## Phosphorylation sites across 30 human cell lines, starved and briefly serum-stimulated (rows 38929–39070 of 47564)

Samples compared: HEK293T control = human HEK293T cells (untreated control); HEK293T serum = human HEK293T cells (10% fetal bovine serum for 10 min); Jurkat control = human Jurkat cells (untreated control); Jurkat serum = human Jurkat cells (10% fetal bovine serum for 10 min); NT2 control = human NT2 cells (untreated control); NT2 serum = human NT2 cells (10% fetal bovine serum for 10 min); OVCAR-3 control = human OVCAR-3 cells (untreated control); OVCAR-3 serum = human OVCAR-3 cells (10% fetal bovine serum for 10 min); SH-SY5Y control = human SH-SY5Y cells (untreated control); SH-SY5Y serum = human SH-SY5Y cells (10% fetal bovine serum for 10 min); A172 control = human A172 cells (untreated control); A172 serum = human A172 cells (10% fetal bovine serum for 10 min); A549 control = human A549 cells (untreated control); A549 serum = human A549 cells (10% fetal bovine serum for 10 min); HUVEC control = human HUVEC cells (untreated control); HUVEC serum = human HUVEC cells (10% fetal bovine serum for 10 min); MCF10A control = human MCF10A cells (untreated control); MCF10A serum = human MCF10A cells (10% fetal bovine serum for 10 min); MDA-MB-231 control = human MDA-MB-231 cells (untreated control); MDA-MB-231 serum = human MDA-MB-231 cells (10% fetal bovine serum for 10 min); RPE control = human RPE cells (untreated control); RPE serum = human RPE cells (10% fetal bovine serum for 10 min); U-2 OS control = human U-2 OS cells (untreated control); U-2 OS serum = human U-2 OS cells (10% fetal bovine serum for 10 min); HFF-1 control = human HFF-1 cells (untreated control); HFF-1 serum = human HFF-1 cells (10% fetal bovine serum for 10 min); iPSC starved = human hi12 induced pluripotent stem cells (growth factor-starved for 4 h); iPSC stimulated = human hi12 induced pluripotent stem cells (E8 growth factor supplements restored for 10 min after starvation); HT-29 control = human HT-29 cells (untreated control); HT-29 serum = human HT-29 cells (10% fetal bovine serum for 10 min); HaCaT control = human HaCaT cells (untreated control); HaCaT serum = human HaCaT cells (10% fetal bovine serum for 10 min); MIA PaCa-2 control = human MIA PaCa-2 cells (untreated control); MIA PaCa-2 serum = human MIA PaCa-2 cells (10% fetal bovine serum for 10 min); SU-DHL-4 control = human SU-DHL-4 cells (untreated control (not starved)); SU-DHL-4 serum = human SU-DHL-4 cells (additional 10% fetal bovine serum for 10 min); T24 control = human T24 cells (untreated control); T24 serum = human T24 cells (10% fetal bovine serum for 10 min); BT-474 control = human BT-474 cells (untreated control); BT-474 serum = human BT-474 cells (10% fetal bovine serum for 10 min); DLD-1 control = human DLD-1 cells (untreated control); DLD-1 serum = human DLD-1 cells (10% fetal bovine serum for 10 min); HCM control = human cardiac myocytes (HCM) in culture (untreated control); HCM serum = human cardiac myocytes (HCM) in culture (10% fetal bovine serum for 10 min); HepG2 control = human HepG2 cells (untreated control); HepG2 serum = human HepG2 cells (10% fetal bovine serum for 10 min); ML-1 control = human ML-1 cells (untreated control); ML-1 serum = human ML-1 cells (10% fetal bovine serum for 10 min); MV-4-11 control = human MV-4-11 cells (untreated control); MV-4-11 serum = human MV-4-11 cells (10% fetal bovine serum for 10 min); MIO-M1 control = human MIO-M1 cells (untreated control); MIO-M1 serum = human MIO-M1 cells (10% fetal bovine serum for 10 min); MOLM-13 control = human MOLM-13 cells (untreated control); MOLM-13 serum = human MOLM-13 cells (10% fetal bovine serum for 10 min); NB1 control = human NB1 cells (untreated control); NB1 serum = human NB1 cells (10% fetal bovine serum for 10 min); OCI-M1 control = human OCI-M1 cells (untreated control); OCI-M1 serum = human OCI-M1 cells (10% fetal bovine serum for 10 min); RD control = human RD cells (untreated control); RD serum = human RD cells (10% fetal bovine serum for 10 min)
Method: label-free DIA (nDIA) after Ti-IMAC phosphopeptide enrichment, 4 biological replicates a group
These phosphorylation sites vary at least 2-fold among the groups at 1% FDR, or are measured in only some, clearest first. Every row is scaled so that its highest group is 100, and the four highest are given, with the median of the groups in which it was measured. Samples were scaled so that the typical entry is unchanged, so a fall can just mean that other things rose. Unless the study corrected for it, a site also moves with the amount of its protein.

Symbol	Residue	Accession	Description	Levels
DDX56	S126	Q9NY93	Probable ATP-dependent RNA helicase DDX56	MOLM-13 serum (100), MOLM-13 control (97), OCI-M1 serum (27), SH-SY5Y control (23), median of 6 (23)
CDC73	S255	Q6P1J9	Parafibromin	OCI-M1 control (100), SU-DHL-4 control (92), SU-DHL-4 serum (70), OCI-M1 serum (64), median of 10 (19)
NQO1	S13	P15559	NAD(P)H dehydrogenase [quinone] 1	A549 serum (100), A549 control (62), MIO-M1 serum (38), MIO-M1 control (14), median of 8 (13)
RANGAP1	S24	P46060	Ran GTPase-activating protein 1	MOLM-13 serum (100), MOLM-13 control (85), Jurkat control (62), HCM control (51), median of 12 (34)
ELAC2	S238	Q9BQ52	Zinc phosphodiesterase ELAC protein 2	HepG2 control (100), HepG2 serum (80), MDA-MB-231 control (49), HEK293T serum (49), median of 8 (35)
NKRF	S572	O15226	NF-kappa-B-repressing factor	HaCaT serum (100), HT-29 control (65), MV-4-11 control (56), HEK293T control (43), median of 10 (39)
PIEZO2	S1500	Q9H5I5	Piezo-type mechanosensitive ion channel component 2	MIO-M1 serum (100), MIO-M1 control (4)
SHLD3	S133	Q6ZNX1	Shieldin complex subunit 3	HEK293T control (100), HEK293T serum (80), RD serum (64), ML-1 serum (64), median of 14 (35)
FIP1L1	S336	Q6UN15	Pre-mRNA 3'-end-processing factor FIP1	ML-1 serum (100), SH-SY5Y serum (92), U-2 OS serum (49), OVCAR-3 control (37), median of 20 (14)
H3C1	S58	P68431	Histone H3.1	SU-DHL-4 control (100), SU-DHL-4 serum (67), HT-29 serum (48), HEK293T control (45), median of 12 (34)
PTPN13	S1726	Q12923	Tyrosine-protein phosphatase non-receptor type 13	HFF-1 serum (100), ML-1 serum (31), MCF10A serum (25), iPSC starved (18), median of 8 (16)
LCK	S377	P06239	Tyrosine-protein kinase Lck	Jurkat serum (100), Jurkat control (2)
HDLBP	T28	Q00341	Vigilin	Jurkat serum (100), Jurkat control (82), NT2 serum (61), SH-SY5Y serum (60), median of 10 (14)
EPB41L1	T79	Q9H4G0	Band 4.1-like protein 1	DLD-1 control (100), OVCAR-3 serum (90), OVCAR-3 control (80), A549 serum (79), median of 14 (30)
MCC	S484	P23508	Colorectal mutant cancer protein	SH-SY5Y serum (100), SH-SY5Y control (2)
ANKRD26	S15	Q9UPS8	Ankyrin repeat domain-containing protein 26	A172 serum (100), HEK293T control (84), MDA-MB-231 control (82), A172 control (71), median of 18 (40)
ADGRA2	S989	Q96PE1	Adhesion G protein-coupled receptor A2	HFF-1 control (100), HFF-1 serum (84), HCM control (22), HCM serum (22)
NSD1	S486	Q96L73	Histone-lysine N-methyltransferase, H3 lysine-36 specific	NT2 serum (100), HEK293T control (58), HEK293T serum (56), MIA PaCa-2 control (56), median of 32 (15)
FLNA	S2163	P21333	Filamin-A	MIA PaCa-2 control (100), HaCaT control (22), U-2 OS serum (17), HaCaT serum (9), median of 8 (6)
METTL16	S419	Q86W50	RNA N(6)-adenosine-methyltransferase METTL16	SU-DHL-4 control (100), SU-DHL-4 serum (84), HaCaT control (14), HaCaT serum (4)
ARFIP2	T188	P53365	Arfaptin-2	ML-1 serum (100), NB1 serum (13), ML-1 control (7), NB1 control (3)
RBM12B	S68	Q8IXT5	RNA-binding protein 12B	OCI-M1 serum (100), OCI-M1 control (81), RD control (64), HEK293T serum (54), median of 14 (42)
SCAP	S904	Q12770	Sterol regulatory element-binding protein cleavage-activating protein	BT-474 control (100), SU-DHL-4 serum (44), MIA PaCa-2 serum (21), SU-DHL-4 control (9), median of 6 (9)
UBQLN4	S197	Q9NRR5	Ubiquilin-4	HUVEC control (100), HUVEC serum (48), MDA-MB-231 serum (4), MDA-MB-231 control (3)
MAP7D1	S306	Q3KQU3	MAP7 domain-containing protein 1	ML-1 control (100), HCM control (88), T24 control (86), ML-1 serum (62), median of 16 (25)
ABLIM3	S379	O94929	Actin-binding LIM protein 3	HFF-1 serum (100), HFF-1 control (68), HCM serum (68), HUVEC control (53), median of 8 (48)
BRPF1	S891	P55201	Peregrin	MIO-M1 serum (100), SU-DHL-4 serum (91), MDA-MB-231 control (82), MDA-MB-231 serum (64), median of 8 (37)
NFATC4	S592	Q14934	Nuclear factor of activated T-cells, cytoplasmic 4	ML-1 serum (100), OCI-M1 control (58), OCI-M1 serum (49), ML-1 control (44), median of 12 (24)
SH3RF3	S626	Q8TEJ3	E3 ubiquitin-protein ligase SH3RF3	RD control (100), T24 control (37), MDA-MB-231 control (37), U-2 OS control (17), median of 10 (7)
PPP1R12C	S360	Q9BZL4	Protein phosphatase 1 regulatory subunit 12C	HCM serum (100), HCM control (2)
EIF3L	S80	Q9Y262	Eukaryotic translation initiation factor 3 subunit L	OCI-M1 control (100), OCI-M1 serum (80), SU-DHL-4 control (60), MOLM-13 serum (49), median of 14 (24)
AFDN	T657	P55196	Afadin	RD serum (100), RD control (96), NB1 control (75), NB1 serum (3)
CBLL1	S301	Q75N03	E3 ubiquitin-protein ligase Hakai	SU-DHL-4 control (100), MV-4-11 control (63), U-2 OS control (48), U-2 OS serum (38), median of 10 (22)
SZT2	S2959	Q5T011	KICSTOR complex protein SZT2	HEK293T control (100), HEK293T serum (70), OVCAR-3 serum (66), BT-474 control (63), median of 8 (37)
AHCTF1	T1105	Q8WYP5	Protein ELYS	iPSC stimulated (100), OCI-M1 control (64), iPSC starved (57), A172 control (43), median of 10 (8)
NOL4	S232	O94818	Nucleolar protein 4	SH-SY5Y serum (100), SH-SY5Y control (27), NB1 serum (26), NB1 control (10)
MSN	T235	P26038	Moesin	SU-DHL-4 serum (100), MOLM-13 serum (91), MOLM-13 control (72), MV-4-11 serum (72), median of 10 (30)
IGF2BP3	S517	O00425	Insulin-like growth factor 2 mRNA-binding protein 3	SU-DHL-4 control (100), SU-DHL-4 serum (71), Jurkat serum (25), iPSC stimulated (21), median of 10 (18)
ZBTB5	S237	O15062	Zinc finger and BTB domain-containing protein 5	NB1 serum (100), NB1 control (87), SH-SY5Y control (70), SH-SY5Y serum (8)
PPIP5K1	S1145	Q6PFW1	Inositol hexakisphosphate and diphosphoinositol-pentakisphosphate kinase 1	MCF10A serum (100), MCF10A control (78), NB1 control (54), DLD-1 control (47), median of 16 (21)
DPF2	S280	Q92785	Zinc finger protein ubi-d4	MV-4-11 control (100), MV-4-11 serum (90), MOLM-13 control (68), MOLM-13 serum (4)
PPP1R12B	T445	O60237	Protein phosphatase 1 regulatory subunit 12B	HEK293T serum (100), HEK293T control (75), OCI-M1 serum (30), OCI-M1 control (7)
BCL9	S441	O00512	B-cell CLL/lymphoma 9 protein	U-2 OS serum (100), U-2 OS control (4)
BCLAF1	S763	Q9NYF8	Bcl-2-associated transcription factor 1	SU-DHL-4 control (100), SU-DHL-4 serum (7)
NOS1	S292	P29475	Nitric oxide synthase 1	OVCAR-3 control (100), OVCAR-3 serum (52), HaCaT control (49), HaCaT serum (45), median of 6 (45)
TLN1	S455	Q9Y490	Talin-1	HFF-1 serum (100), HFF-1 control (30), RPE serum (17), MIO-M1 serum (17), median of 6 (17)
TIAM1	T320	Q13009	Rho guanine nucleotide exchange factor TIAM1	NB1 control (100), RD serum (22), RD control (6), NB1 serum (2)
PARD3B	S1015	Q8TEW8	Partitioning defective 3 homolog B	OVCAR-3 serum (100), OVCAR-3 control (45), iPSC stimulated (42), HCM serum (29), median of 10 (23)
SMARCA5	S32	O60264	SWI/SNF-related matrix-associated actin-dependent regulator of chromatin subfamily A member 5	HEK293T serum (100), HEK293T control (100), MOLM-13 serum (84), MV-4-11 serum (62), median of 10 (44)
CPNE1	T188	Q99829	Copine-1	MOLM-13 control (100), MOLM-13 serum (69), HT-29 serum (8), HT-29 control (7)
EBF3	S572	Q9H4W6	Transcription factor COE3	NB1 control (100), NB1 serum (63), MV-4-11 control (28), MV-4-11 serum (25), median of 6 (25)
TEC	S152	P42680	Tyrosine-protein kinase Tec	MOLM-13 control (100), MOLM-13 serum (61), OCI-M1 control (12), OCI-M1 serum (6)
MAP3K2	T339	Q9Y2U5	Mitogen-activated protein kinase kinase kinase 2	ML-1 serum (100), ML-1 control (93), HCM serum (55), MV-4-11 control (53), median of 20 (29)
SPANXB1	S53	Q9NS25	Sperm protein associated with the nucleus on the X chromosome B1	MDA-MB-231 serum (100), MDA-MB-231 control (97), U-2 OS control (21), U-2 OS serum (11)
ARHGAP24	S502	Q8N264	Rho GTPase-activating protein 24	HUVEC serum (100), HUVEC control (49), MIO-M1 serum (14), MIO-M1 control (6)
PRPF4	S304	O43172	U4/U6 small nuclear ribonucleoprotein Prp4	MOLM-13 serum (100), MOLM-13 control (78), SU-DHL-4 control (47), SU-DHL-4 serum (33), median of 8 (20)
DOT1L	S1093	Q8TEK3	Histone-lysine N-methyltransferase, H3 lysine-79 specific	OCI-M1 control (100), OCI-M1 serum (87), MOLM-13 control (24), MOLM-13 serum (10)
TUFM	T281	P49411	Elongation factor Tu, mitochondrial	OCI-M1 control (100), OCI-M1 serum (97), MOLM-13 serum (55), MOLM-13 control (39), median of 8 (34)
NCKAP5	S1357	O14513	Nck-associated protein 5	OVCAR-3 serum (100), OVCAR-3 control (66), HFF-1 serum (52), T24 control (48), median of 8 (36)
ITPRID2	T1168	P28290	Protein ITPRID2	A172 control (100), A172 serum (99), RD serum (27), RD control (13)
TTK	Y255	P33981	Dual specificity protein kinase TTK	U-2 OS control (100), A549 control (50), MOLM-13 serum (42), SH-SY5Y control (39), median of 14 (21)
BSN	S2062	Q9UPA5	Protein bassoon	NB1 serum (100), NB1 control (3)
OCLN	T345	Q16625	Occludin	OVCAR-3 control (100), OVCAR-3 serum (3), ML-1 serum (3), ML-1 control (2)
UBQLN2	T128	Q9UHD9	Ubiquilin-2	SH-SY5Y control (100), T24 control (56), T24 serum (31), MIO-M1 control (14), median of 6 (14)
SHROOM3	S1470	Q8TF72	Protein Shroom3	RD serum (100), OVCAR-3 serum (78), OVCAR-3 control (9), RD control (2)
RNF6	S219	Q9Y252	E3 ubiquitin-protein ligase RNF6	MV-4-11 serum (100), DLD-1 serum (69), T24 serum (65), MV-4-11 control (62), median of 10 (40)
SETBP1	S893	Q9Y6X0	SET-binding protein	MIO-M1 serum (100), MIO-M1 control (2)
COL17A1	S174	Q9UMD9	Collagen alpha-1(XVII) chain	MCF10A control (100), MCF10A serum (67), HaCaT control (43), HaCaT serum (7)
RACK1	T10	P63244	Small ribosomal subunit protein RACK1	MOLM-13 control (100), MOLM-13 serum (98), SH-SY5Y serum (15), SH-SY5Y control (7)
CIC	S1859	Q96RK0	Protein capicua homolog	ML-1 serum (100), ML-1 control (4)
SCARF2	Y628	Q96GP6	Scavenger receptor class F member 2	U-2 OS control (100), HFF-1 control (97), A172 control (62), HFF-1 serum (46), median of 12 (35)
ARVCF	S887	O00192	Splicing regulator ARVCF	iPSC starved (100), iPSC stimulated (93), HFF-1 control (36), SH-SY5Y control (34), median of 12 (27)
IWS1	S315	Q96ST2	Protein IWS1 homolog	SU-DHL-4 serum (100), SU-DHL-4 control (72), Jurkat control (47), MIA PaCa-2 control (44), median of 14 (21)
TCF12	S276	Q99081	Transcription factor 12	OVCAR-3 control (100), OVCAR-3 serum (3)
KRT5	S82	P13647	Keratin, type II cytoskeletal 5	HaCaT control (100), HaCaT serum (36), MCF10A control (15), MCF10A serum (6)
SRRM2	S144	Q9UQ35	Serine/arginine repetitive matrix protein 2	NT2 serum (100), iPSC stimulated (59), HEK293T serum (56), iPSC starved (48), median of 8 (38)
ZFC3H1	S948	O60293	Zinc finger C3H1 domain-containing protein	ML-1 serum (100), MCF10A serum (92), MV-4-11 control (57), MV-4-11 serum (18), median of 6 (18)
ZNF703	S210	Q9H7S9	Zinc finger protein 703	BT-474 serum (100), T24 control (79), BT-474 control (69), OVCAR-3 serum (55), median of 20 (21)
PRR11	T165	Q96HE9	Proline-rich protein 11	BT-474 serum (100), MDA-MB-231 serum (5), MDA-MB-231 control (4), BT-474 control (3), median of 6 (3)
NHSL2	S419	Q5HYW2	NHS-like protein 2	ML-1 control (100), NB1 control (39), ML-1 serum (30), NB1 serum (8)
KIF18A	S687	Q8NI77	Kinesin-like protein KIF18A	SU-DHL-4 control (100), SU-DHL-4 serum (36), RD serum (10), BT-474 control (8), median of 6 (8)
SRRM2	T1998	Q9UQ35	Serine/arginine repetitive matrix protein 2	SU-DHL-4 serum (100), SU-DHL-4 control (93), T24 serum (37), HEK293T control (22), median of 6 (22)
WDR91	S359	A4D1P6	WD repeat-containing protein 91	MOLM-13 control (100), MOLM-13 serum (75), HepG2 control (6), HepG2 serum (6)
PTPN18	T393	Q99952	Tyrosine-protein phosphatase non-receptor type 18	OCI-M1 control (100), OCI-M1 serum (45), NB1 serum (24), NB1 control (3)
NUP133	T63	Q8WUM0	Nuclear pore complex protein Nup133	SH-SY5Y control (100), Jurkat control (64), SH-SY5Y serum (51), Jurkat serum (3)
TBC1D13	T96	Q9NVG8	TBC1 domain family member 13	RD control (100), RD serum (68), RPE serum (49), MDA-MB-231 control (38), median of 26 (11)
ATRX	S1948	P46100	Transcriptional regulator ATRX	SU-DHL-4 serum (100), SU-DHL-4 control (43), SH-SY5Y control (33), OVCAR-3 control (31), median of 6 (31)
MARCKS	T120	P29966	Myristoylated alanine-rich C-kinase substrate	U-2 OS serum (100), U-2 OS control (3)
CFAP97	Y487	Q9P2B7	Cilia- and flagella-associated protein 97	T24 serum (100), HaCaT control (96), RD control (92), ML-1 serum (79), median of 12 (63)
ANK3	T1642	Q12955	Ankyrin-3	HCM control (100), HCM serum (24), OVCAR-3 serum (7), OVCAR-3 control (6)
KIAA1210	S1022	Q9ULL0	Acrosomal protein KIAA1210	BT-474 control (100), BT-474 serum (91), U-2 OS control (28), U-2 OS serum (13)
RPS4X	S32	P62701	Small ribosomal subunit protein eS4, X isoform	MOLM-13 serum (100), MOLM-13 control (96), SU-DHL-4 control (23), MV-4-11 serum (19), median of 8 (16)
CABLES2	S126	Q9BTV7	CDK5 and ABL1 enzyme substrate 2	OVCAR-3 serum (100), SU-DHL-4 serum (96), OVCAR-3 control (94), MDA-MB-231 serum (34), median of 6 (34)
CLDN2	S208	P57739	Claudin-2	A549 serum (100), A549 control (90), DLD-1 control (16), DLD-1 serum (11)
PHF19	S537	Q5T6S3	PHD finger protein 19	MV-4-11 control (100), MV-4-11 serum (4)
CASKIN1	S1067	Q8WXD9	Caskin-1	NT2 control (100), NB1 control (94), HEK293T control (89), NB1 serum (61), median of 10 (28)
CTNND2	S1065	Q9UQB3	Catenin delta-2	BT-474 serum (100), BT-474 control (90), NB1 control (54), MIO-M1 control (16), median of 6 (16)
TOP2A	S1387	P11388	DNA topoisomerase 2-alpha	SU-DHL-4 serum (100), BT-474 serum (41), SU-DHL-4 control (27), DLD-1 control (17), median of 6 (17)
ARHGEF6	S561	Q15052	Rho guanine nucleotide exchange factor 6	MV-4-11 serum (100), Jurkat control (94), Jurkat serum (83), MIO-M1 serum (33), median of 6 (33)
TTBK2	S1133	Q6IQ55	Tau-tubulin kinase 2	SH-SY5Y serum (100), SH-SY5Y control (95), NB1 serum (77), NB1 control (52), median of 10 (38)
KCNK13	S318	Q9HB14	Potassium channel subfamily K member 13	OVCAR-3 control (100), OVCAR-3 serum (83), MV-4-11 control (25), HCM control (24), median of 6 (24)
SLC16A10	S268	Q8TF71	Monocarboxylate transporter 10	HepG2 control (100), HEK293T control (92), NT2 control (89), Jurkat control (78), median of 12 (67)
POLR3E	S36	Q9NVU0	DNA-directed RNA polymerase III subunit RPC5	MCF10A control (100), HaCaT serum (68), HaCaT control (45), HEK293T control (11), median of 6 (11)
UTY	S710	O14607	Histone demethylase UTY	SU-DHL-4 serum (100), SU-DHL-4 control (98), iPSC stimulated (28), iPSC starved (26), median of 6 (26)
BNIP3	S58	Q12983	BCL2/adenovirus E1B 19 kDa protein-interacting protein 3	MV-4-11 control (100), MV-4-11 serum (3)
CEP128	S172	Q6ZU80	Centrosomal protein of 128 kDa	SU-DHL-4 serum (100), Jurkat control (66), T24 control (52), T24 serum (36), median of 6 (36)
IQSEC2	S302	Q5JU85	IQ motif and SEC7 domain-containing protein 2	ML-1 control (100), ML-1 serum (73), SH-SY5Y control (13), SH-SY5Y serum (5)
BAIAP2L1	S317	Q9UHR4	BAR/IMD domain-containing adapter protein 2-like 1	OVCAR-3 serum (100), A549 serum (47), OVCAR-3 control (45), U-2 OS serum (42), median of 10 (31)
MDC1	T404	Q14676	Mediator of DNA damage checkpoint protein 1	U-2 OS serum (100), U-2 OS control (58), iPSC stimulated (52), iPSC starved (20), median of 10 (12)
KIAA1191	S251	Q96A73	Putative monooxygenase p33MONOX	OVCAR-3 control (100), OVCAR-3 serum (92), T24 control (73), T24 serum (71), median of 6 (71)
FLRT2	Y647	O43155	Leucine-rich repeat transmembrane protein FLRT2	MIO-M1 serum (100), MIO-M1 control (29), OVCAR-3 serum (19), MDA-MB-231 serum (11), median of 6 (11)
HDAC4	S400	P56524	Histone deacetylase 4	RD serum (100), NB1 control (48), NB1 serum (35), Jurkat control (26), median of 6 (26)
PDIA4	S470	P13667	Protein disulfide-isomerase A4	MCF10A serum (100), RPE serum (88), HUVEC serum (71), RPE control (70), median of 16 (26)
SLC1A4	S13	P43007	Neutral amino acid transporter A	MV-4-11 control (100), HepG2 control (60), MV-4-11 serum (58), HepG2 serum (36), median of 10 (28)
LONRF1	S431	Q17RB8	LON peptidase N-terminal domain and RING finger protein 1	MOLM-13 serum (100), MOLM-13 control (95), SU-DHL-4 control (20), SU-DHL-4 serum (14), median of 8 (13)
FBXO16	T255	Q8IX29	F-box only protein 16	OVCAR-3 control (100), OCI-M1 serum (93), RD control (82), OVCAR-3 serum (59), median of 10 (47)
LRRFIP1	T525	Q32MZ4	Leucine-rich repeat flightless-interacting protein 1	iPSC stimulated (100), MIA PaCa-2 control (62), iPSC starved (57), OCI-M1 serum (38), median of 14 (27)
TANK	S357	Q92844	TRAF family member-associated NF-kappa-B activator	OCI-M1 control (100), OCI-M1 serum (61), HepG2 serum (11), HepG2 control (3)
ARHGEF11	S16	O15085	Rho guanine nucleotide exchange factor 11	ML-1 serum (100), ML-1 control (2)
NPAS2	S812	Q99743	Neuronal PAS domain-containing protein 2	A549 serum (100), HCM serum (59), HCM control (38), OVCAR-3 serum (28), median of 12 (23)
MYCT1	S141	Q8N699	Myc target protein 1	HUVEC serum (100), HUVEC control (81), HCM serum (20), HCM control (18)
MRTFB	S847	Q9ULH7	Myocardin-related transcription factor B	MCF10A control (100), A549 control (99), HUVEC control (92), A549 serum (88), median of 56 (41)
UBE4A	S74	Q14139	Ubiquitin conjugation factor E4 A	HT-29 control (100), HT-29 serum (99), Jurkat serum (65), OCI-M1 control (60), median of 26 (28)
PTPN1	S13	P18031	Tyrosine-protein phosphatase non-receptor type 1	OCI-M1 serum (100), OCI-M1 control (3)
FLOT1	Y203	O75955	Flotillin-1	BT-474 control (100), HepG2 control (99), BT-474 serum (88), HepG2 serum (86), median of 6 (86)
LRRFIP2	T317	Q9Y608	Leucine-rich repeat flightless-interacting protein 2	MIO-M1 control (100), HCM serum (95), MIO-M1 serum (89), Jurkat control (84), median of 10 (51)
C2CD2L	T428	O14523	Phospholipid transfer protein C2CD2L	BT-474 control (100), Jurkat serum (98), OCI-M1 control (84), BT-474 serum (36), median of 6 (36)
RPL4	S275	P36578	Large ribosomal subunit protein uL4	MOLM-13 serum (100), MOLM-13 control (86), BT-474 control (20), ML-1 serum (15), median of 10 (7)
RBBP8NL	S250	Q8NC74	RBBP8 N-terminal-like protein	OVCAR-3 serum (100), OVCAR-3 control (5)
SH3PXD2B	T620	A1X283	SH3 and PX domain-containing protein 2B	NB1 control (100), MIO-M1 control (88), A172 serum (68), A172 control (66), median of 12 (36)
PAX8	Y180	Q06710	Paired box protein Pax-8	OVCAR-3 control (100), OVCAR-3 serum (84), T24 serum (10), T24 control (8)
PSMA3	S250	P25788	Proteasome subunit alpha type-3	Jurkat control (100), MIA PaCa-2 serum (17), MIA PaCa-2 control (16), Jurkat serum (3)
PEX3	S201	P56589	Peroxisomal biogenesis factor 3	SU-DHL-4 control (100), SU-DHL-4 serum (54), OCI-M1 serum (34), OCI-M1 control (33), median of 6 (33)
TRIM71	S396	Q2Q1W2	E3 ubiquitin-protein ligase TRIM71	iPSC starved (100), iPSC stimulated (89), NT2 control (25), NT2 serum (13)
R3HCC1L	Y218	Q7Z5L2	Coiled-coil domain-containing protein R3HCC1L	SU-DHL-4 serum (100), SU-DHL-4 control (91), OVCAR-3 serum (27), OCI-M1 control (22), median of 10 (17)
H1-3	T10	P16402	Histone H1.3	A549 serum (100), NT2 control (75), SH-SY5Y control (57), iPSC stimulated (20), median of 10 (18)
RBM39	S334	Q14498	RNA-binding protein 39	A172 serum (100), MIA PaCa-2 control (97), DLD-1 serum (80), MDA-MB-231 control (61), median of 12 (48)
ETV4	S149	P43268	ETS translocation variant 4	OCI-M1 control (100), HT-29 serum (77), HepG2 control (76), HT-29 control (71), median of 16 (22)
NAV3	T644	Q8IVL0	Neuron navigator 3	RD control (100), DLD-1 control (66), RD serum (53), DLD-1 serum (6)
PER1	T692	O15534	Period circadian protein homolog 1	MIA PaCa-2 control (100), iPSC starved (83), NB1 control (73), MCF10A serum (72), median of 14 (41)
TRUB2	S299	O95900	Pseudouridylate synthase TRUB2, mitochondrial	Jurkat control (100), Jurkat serum (61), HepG2 serum (57), NB1 serum (50), median of 12 (38)
ID4	S5	P47928	DNA-binding protein inhibitor ID-4	NT2 control (100), NT2 serum (93), HEK293T serum (73), HEK293T control (70), median of 12 (43)